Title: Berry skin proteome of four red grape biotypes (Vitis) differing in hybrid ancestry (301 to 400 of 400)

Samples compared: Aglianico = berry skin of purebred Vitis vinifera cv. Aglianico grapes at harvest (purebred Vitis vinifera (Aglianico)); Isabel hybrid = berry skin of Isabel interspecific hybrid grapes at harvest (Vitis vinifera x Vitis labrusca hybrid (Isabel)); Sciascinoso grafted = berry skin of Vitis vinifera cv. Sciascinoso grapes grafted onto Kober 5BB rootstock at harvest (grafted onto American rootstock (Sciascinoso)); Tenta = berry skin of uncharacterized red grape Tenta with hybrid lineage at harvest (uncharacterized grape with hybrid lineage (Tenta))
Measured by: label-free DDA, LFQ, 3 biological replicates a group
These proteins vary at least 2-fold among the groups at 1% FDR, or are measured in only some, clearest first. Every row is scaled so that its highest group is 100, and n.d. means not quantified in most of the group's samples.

grip28, Putative pectin methylesterase inhibitor [Aglianico = 56, Isabel hybrid = 29, Sciascinoso grafted = 100, Tenta = 62]
VIT_06s0009g02790, dihydropyrimidinase [Aglianico = 66, Isabel hybrid = 100, Sciascinoso grafted = 47, Tenta = 60]
VIT_13s0019g04370, phosphoglucomutase (alpha-D-glucose-1,6-bisphosphate-dependent) [Aglianico = 44, Isabel hybrid = 89, Sciascinoso grafted = n.d., Tenta = 100]
VIT_17s0119g00050, Uncharacterized protein [Aglianico = 83, Isabel hybrid = 100, Sciascinoso grafted = 47, Tenta = 80]
VIT_18s0001g14630, Synaptotagmin-2 [Aglianico = 100, Isabel hybrid = n.d., Sciascinoso grafted = 44, Tenta = n.d.]
VIT_14s0068g01370, Translocon-associated protein subunit beta [Aglianico = 81, Isabel hybrid = 45, Sciascinoso grafted = 47, Tenta = 100]
VIT_01s0011g05610, Peroxygenase 4 [Aglianico = 59, Isabel hybrid = 100, Sciascinoso grafted = 51, Tenta = 38]
VIT_08s0040g02470, inorganic diphosphatase [Aglianico = 31, Isabel hybrid = n.d., Sciascinoso grafted = 32, Tenta = 100]
VIT_14s0108g01560, Alpha-1,4 glucan phosphorylase [Aglianico = 96, Isabel hybrid = 33, Sciascinoso grafted = 100, Tenta = 48]
VIT_03s0180g00010, Cysteine protease [Aglianico = 46, Isabel hybrid = 100, Sciascinoso grafted = 55, Tenta = 68]
VIT_08s0040g03100, glutathione transferase [Aglianico = 79, Isabel hybrid = 100, Sciascinoso grafted = 46, Tenta = 81]
VIT_13s0067g00900, Phosphoinositide phospholipase C [Aglianico = 100, Isabel hybrid = 42, Sciascinoso grafted = 73, Tenta = 79]
VIT_19s0014g03920, Ubiquitin carboxyl-terminal hydrolase [Aglianico = 100, Isabel hybrid = n.d., Sciascinoso grafted = 32, Tenta = n.d.]
VIT_06s0004g00240, RuBisCO large subunit-binding protein subunit beta, chloroplastic [Aglianico = 72, Isabel hybrid = 44, Sciascinoso grafted = 89, Tenta = 100]
CYN, Cyanate hydratase [Aglianico = 49, Isabel hybrid = 77, Sciascinoso grafted = 100, Tenta = 75]
VIT_18s0001g00470, L-ascorbate oxidase-like [Aglianico = 93, Isabel hybrid = 32, Sciascinoso grafted = 44, Tenta = 100]
VIT_18s0001g02740, Photosystem II 22 kDa protein, chloroplastic [Aglianico = 56, Isabel hybrid = 48, Sciascinoso grafted = 59, Tenta = 100]
VIT_02s0154g00080, Monocopper oxidase-like protein SKU5 [Aglianico = 100, Isabel hybrid = 44, Sciascinoso grafted = 85, Tenta = 69]
VIT_05s0020g03180, Photosystem I reaction center subunit II, chloroplastic [Aglianico = 100, Isabel hybrid = 45, Sciascinoso grafted = 92, Tenta = 82]
VITISV_043977, Cytochrome b561 and DOMON domain-containing protein [Aglianico = 51, Isabel hybrid = 39, Sciascinoso grafted = 100, Tenta = 70]
VIT_08s0007g04520, Nicotinate N-methyltransferase 1 [Aglianico = 45, Isabel hybrid = n.d., Sciascinoso grafted = n.d., Tenta = 100]
VIT_09s0002g06000, Cytochrome c oxidase subunit 5b-2, mitochondrial [Aglianico = 54, Isabel hybrid = 100, Sciascinoso grafted = 48, Tenta = 90]
VIT_10s0116g01540, Aminomethyltransferase [Aglianico = 80, Isabel hybrid = 49, Sciascinoso grafted = 88, Tenta = 100]
VIT_04s0044g01000, pectinesterase [Aglianico = 43, Isabel hybrid = 88, Sciascinoso grafted = 84, Tenta = 100]
VIT_02s0025g00640, Reticulon-like protein [Aglianico = 100, Isabel hybrid = 75, Sciascinoso grafted = 47, Tenta = 61]
VITISV_007003, Glyceraldehyde-3-phosphate dehydrogenase [Aglianico = 100, Isabel hybrid = n.d., Sciascinoso grafted = 35, Tenta = n.d.]
VIT_06s0004g00480, Tubulin alpha chain [Aglianico = 53, Isabel hybrid = 39, Sciascinoso grafted = 100, Tenta = 50]
VIT_15s0048g00960, Transducin beta-like protein 2 [Aglianico = 100, Isabel hybrid = 45, Sciascinoso grafted = 31, Tenta = 52]
VIT_14s0060g02310, Large ribosomal subunit protein eL22 [Aglianico = 40, Isabel hybrid = n.d., Sciascinoso grafted = 52, Tenta = 100]
VIT_04s0023g03190, Peptidyl-prolyl cis-trans isomerase [Aglianico = 44, Isabel hybrid = n.d., Sciascinoso grafted = 100, Tenta = n.d.]
VITISV_018854, Prohibitin [Aglianico = 38, Isabel hybrid = n.d., Sciascinoso grafted = 100, Tenta = n.d.]
VIT_13s0067g00550, Clathrin light chain [Aglianico = 69, Isabel hybrid = 38, Sciascinoso grafted = 100, Tenta = 60]
VIT_02s0025g04230, Thaumatin-like protein [Aglianico = 40, Isabel hybrid = n.d., Sciascinoso grafted = 100, Tenta = n.d.]
VITISV_038729, Cell division cycle protein 48-like [Aglianico = 88, Isabel hybrid = n.d., Sciascinoso grafted = 100, Tenta = 49]
VIT_06s0009g03740, alanine--glyoxylate transaminase [Aglianico = 85, Isabel hybrid = 33, Sciascinoso grafted = 48, Tenta = 100]
VIT_09s0002g06660, RNA helicase [Aglianico = 100, Isabel hybrid = n.d., Sciascinoso grafted = 45, Tenta = 45]
VIT_02s0025g04560, Amine oxidase [Aglianico = n.d., Isabel hybrid = 100, Sciascinoso grafted = n.d., Tenta = 40]
VIT_11s0016g01920, RNA helicase [Aglianico = 100, Isabel hybrid = n.d., Sciascinoso grafted = 39, Tenta = n.d.]
VIT_04s0008g02720, Uncharacterized protein [Aglianico = 100, Isabel hybrid = n.d., Sciascinoso grafted = 38, Tenta = n.d.]
VIT_19s0015g01400, DNA damage-inducible protein 1 [Aglianico = 100, Isabel hybrid = 44, Sciascinoso grafted = 71, Tenta = 98]
VIT_02s0012g01250, Mitochondrial carnitine/acylcarnitine carrier-like protein [Aglianico = 48, Isabel hybrid = 100, Sciascinoso grafted = 75, Tenta = 77]
VIT_16s0100g00300, Enoyl reductase (ER) domain-containing protein [Aglianico = 100, Isabel hybrid = 49, Sciascinoso grafted = 63, Tenta = 46]
VIT_00s1506g00010, Uncharacterized protein [Aglianico = 68, Isabel hybrid = 100, Sciascinoso grafted = 46, Tenta = 75]
VIT_05s0020g03080, Long-chain-fatty-acid--CoA ligase [Aglianico = 100, Isabel hybrid = 44, Sciascinoso grafted = 54, Tenta = 84]
VIT_18s0001g02260, Proteasome subunit beta [Aglianico = 51, Isabel hybrid = 37, Sciascinoso grafted = 100, Tenta = 44]
VIT_18s0001g14310, Naringenin,2-oxoglutarate 3-dioxygenase [Aglianico = 58, Isabel hybrid = n.d., Sciascinoso grafted = 100, Tenta = 49]
VIT_16s0050g00390, Oxalate--CoA ligase [Aglianico = 89, Isabel hybrid = 100, Sciascinoso grafted = 46, Tenta = 69]
VIT_14s0108g00080, V-type proton ATPase subunit [Aglianico = 100, Isabel hybrid = 39, Sciascinoso grafted = 71, Tenta = 59]
VIT_18s0001g07230, Protein CutA, chloroplastic [Aglianico = 48, Isabel hybrid = 41, Sciascinoso grafted = 100, Tenta = 73]
VIT_01s0146g00070, Ketoreductase domain-containing protein [Aglianico = 100, Isabel hybrid = 49, Sciascinoso grafted = 45, Tenta = 90]
VIT_06s0080g00310, AB hydrolase-1 domain-containing protein [Aglianico = 100, Isabel hybrid = n.d., Sciascinoso grafted = 46, Tenta = n.d.]
TIP1, Putative aquaporin TIP1 [Aglianico = 100, Isabel hybrid = n.d., Sciascinoso grafted = 58, Tenta = 86]
Tl1, Putative thaumatin-like protein [Aglianico = 56, Isabel hybrid = n.d., Sciascinoso grafted = 100, Tenta = n.d.]
VIT_01s0011g03410, Ubiquitin receptor RAD23 [Aglianico = 82, Isabel hybrid = 48, Sciascinoso grafted = 100, Tenta = 68]
VIT_09s0002g00130, Plasma membrane ATPase [Aglianico = 59, Isabel hybrid = 76, Sciascinoso grafted = 41, Tenta = 100]
VIT_02s0025g02780, 60S acidic ribosomal protein P1 [Aglianico = 45, Isabel hybrid = n.d., Sciascinoso grafted = 100, Tenta = n.d.]
VIT_18s0075g00210, Thioredoxin domain-containing protein [Aglianico = 100, Isabel hybrid = 45, Sciascinoso grafted = 71, Tenta = 83]
VITISV_039919, non-specific serine/threonine protein kinase [Aglianico = 85, Isabel hybrid = 72, Sciascinoso grafted = 46, Tenta = 100]
VIT_05s0094g01110, ACT domain-containing protein [Aglianico = 53, Isabel hybrid = 61, Sciascinoso grafted = 50, Tenta = 100]
VIT_03s0038g04750, UspA domain-containing protein [Aglianico = 55, Isabel hybrid = 100, Sciascinoso grafted = 68, Tenta = 48]
VIT_08s0007g03690, Inosine nucleosidase [Aglianico = 48, Isabel hybrid = n.d., Sciascinoso grafted = 100, Tenta = n.d.]
VIT_01s0010g02290, SHSP domain-containing protein [Aglianico = n.d., Isabel hybrid = n.d., Sciascinoso grafted = 44, Tenta = 100]
VIT_00s0264g00030, Aconitate hydratase [Aglianico = 65, Isabel hybrid = 50, Sciascinoso grafted = 100, Tenta = 47]
VIT_01s0127g00590, protein-disulfide reductase [Aglianico = 100, Isabel hybrid = n.d., Sciascinoso grafted = 70, Tenta = 46]
VIT_00s1364g00010, Isochorismatase-like domain-containing protein [Aglianico = n.d., Isabel hybrid = 48, Sciascinoso grafted = n.d., Tenta = 100]
VIT_18s0001g00190, AAA+ ATPase domain-containing protein [Aglianico = 53, Isabel hybrid = n.d., Sciascinoso grafted = 48, Tenta = 100]
VIT_00s0211g00120, Serine hydroxymethyltransferase [Aglianico = 49, Isabel hybrid = n.d., Sciascinoso grafted = 100, Tenta = 78]
VITISV_033286, WIT1/2 N-terminal helical bundle domain-containing protein [Aglianico = 49, Isabel hybrid = 78, Sciascinoso grafted = 100, Tenta = 84]
VIT_05s0077g01070, UspA domain-containing protein [Aglianico = 58, Isabel hybrid = n.d., Sciascinoso grafted = 100, Tenta = n.d.]
VIT_07s0005g00010, glutathione transferase [Aglianico = 49, Isabel hybrid = n.d., Sciascinoso grafted = n.d., Tenta = 100]
VIT_03s0017g01690, Uncharacterized protein [Aglianico = n.d., Isabel hybrid = 47, Sciascinoso grafted = 100, Tenta = 56]
VIT_09s0002g01760, RNA helicase [Aglianico = 100, Isabel hybrid = n.d., Sciascinoso grafted = 62, Tenta = 55]
VIT_11s0118g00590, Transmembrane protein [Aglianico = 100, Isabel hybrid = n.d., Sciascinoso grafted = 59, Tenta = n.d.]
VIT_01s0026g02410, 60S ribosomal protein L34 [Aglianico = 56, Isabel hybrid = n.d., Sciascinoso grafted = 86, Tenta = 100]
VIT_03s0088g00710, SCP domain-containing protein [Aglianico = 62, Isabel hybrid = n.d., Sciascinoso grafted = 100, Tenta = n.d.]
VIT_07s0005g06290, Cytochrome b5 heme-binding domain-containing protein [Aglianico = 63, Isabel hybrid = n.d., Sciascinoso grafted = 100, Tenta = 64]
VIT_15s0048g00670, Small ribosomal subunit protein uS15 N-terminal domain-containing protein [Aglianico = 82, Isabel hybrid = n.d., Sciascinoso grafted = 100, Tenta = 66]
VIT_04s0044g01110, Alcohol dehydrogenase 1 [Aglianico = 100, Isabel hybrid = n.d., Sciascinoso grafted = 75, Tenta = n.d.]
VIT_03s0038g04350, 26S proteasome regulatory subunit S10B-like B [Aglianico = 100, Isabel hybrid = 76, Sciascinoso grafted = 86, Tenta = n.d.]
VIT_13s0067g03810, Cytochrome c oxidase subunit 6b-1 [Aglianico = 100, Isabel hybrid = n.d., Sciascinoso grafted = 79, Tenta = 87]
VIT_10s0003g05320, Tubulin beta chain [Aglianico = 81, Isabel hybrid = n.d., Sciascinoso grafted = 95, Tenta = 100]
VIT_05s0077g01650, Bet v I/Major latex protein domain-containing protein [Aglianico = n.d., Isabel hybrid = 100, Sciascinoso grafted = n.d., Tenta = 90]
PsaN, Putative photosystem I reaction center subunit N [Aglianico = 90, Isabel hybrid = n.d., Sciascinoso grafted = 100, Tenta = n.d.]
VIT_00s0260g00060, Peptidylprolyl isomerase [Aglianico = 90, Isabel hybrid = n.d., Sciascinoso grafted = 87, Tenta = 100]
PIP1, Putative aquaporin [Aglianico = 93, Isabel hybrid = n.d., Sciascinoso grafted = 100, Tenta = n.d.]
VIT_10s0116g00560, Tyrosinase copper-binding domain-containing protein [Aglianico = n.d., Isabel hybrid = n.d., Sciascinoso grafted = 100, Tenta = n.d.]
VITISV_043424, chitinase [Aglianico = n.d., Isabel hybrid = 100, Sciascinoso grafted = n.d., Tenta = n.d.]
Q84N22, Glutathione-S-transferase [Aglianico = n.d., Isabel hybrid = 100, Sciascinoso grafted = n.d., Tenta = n.d.]
Tl2, Putative thaumatin-like protein [Aglianico = 100, Isabel hybrid = n.d., Sciascinoso grafted = n.d., Tenta = n.d.]
VIT_08s0058g01230, Non-specific lipid-transfer protein [Aglianico = 100, Isabel hybrid = n.d., Sciascinoso grafted = n.d., Tenta = n.d.]
VIT_06s0080g00940, cyanoalanine nitrilase [Aglianico = n.d., Isabel hybrid = 100, Sciascinoso grafted = n.d., Tenta = n.d.]
VIT_01s0011g05150, Bet v I/Major latex protein domain-containing protein [Aglianico = n.d., Isabel hybrid = 100, Sciascinoso grafted = n.d., Tenta = n.d.]
AMAT, Methanol O-anthraniloyltransferase [Aglianico = n.d., Isabel hybrid = 100, Sciascinoso grafted = n.d., Tenta = n.d.]
VIT_01s0026g02620, Expansin [Aglianico = n.d., Isabel hybrid = n.d., Sciascinoso grafted = 100, Tenta = n.d.]
VIT_02s0025g04330, Thaumatin-like protein [Aglianico = 100, Isabel hybrid = n.d., Sciascinoso grafted = n.d., Tenta = n.d.]
VIT_03s0063g01290, Fe2OG dioxygenase domain-containing protein [Aglianico = n.d., Isabel hybrid = 100, Sciascinoso grafted = n.d., Tenta = n.d.]
VIT_05s0077g01150, Beta-1,3-glucanase [Aglianico = n.d., Isabel hybrid = 100, Sciascinoso grafted = n.d., Tenta = n.d.]
J9QP40, Polygalacturonase-inhibiting protein [Aglianico = n.d., Isabel hybrid = n.d., Sciascinoso grafted = n.d., Tenta = 100]
VIT_03s0088g00810, SCP domain-containing protein [Aglianico = n.d., Isabel hybrid = n.d., Sciascinoso grafted = 100, Tenta = n.d.]
VITISV_027896, Plasma membrane ATPase [Aglianico = 100, Isabel hybrid = n.d., Sciascinoso grafted = n.d., Tenta = n.d.]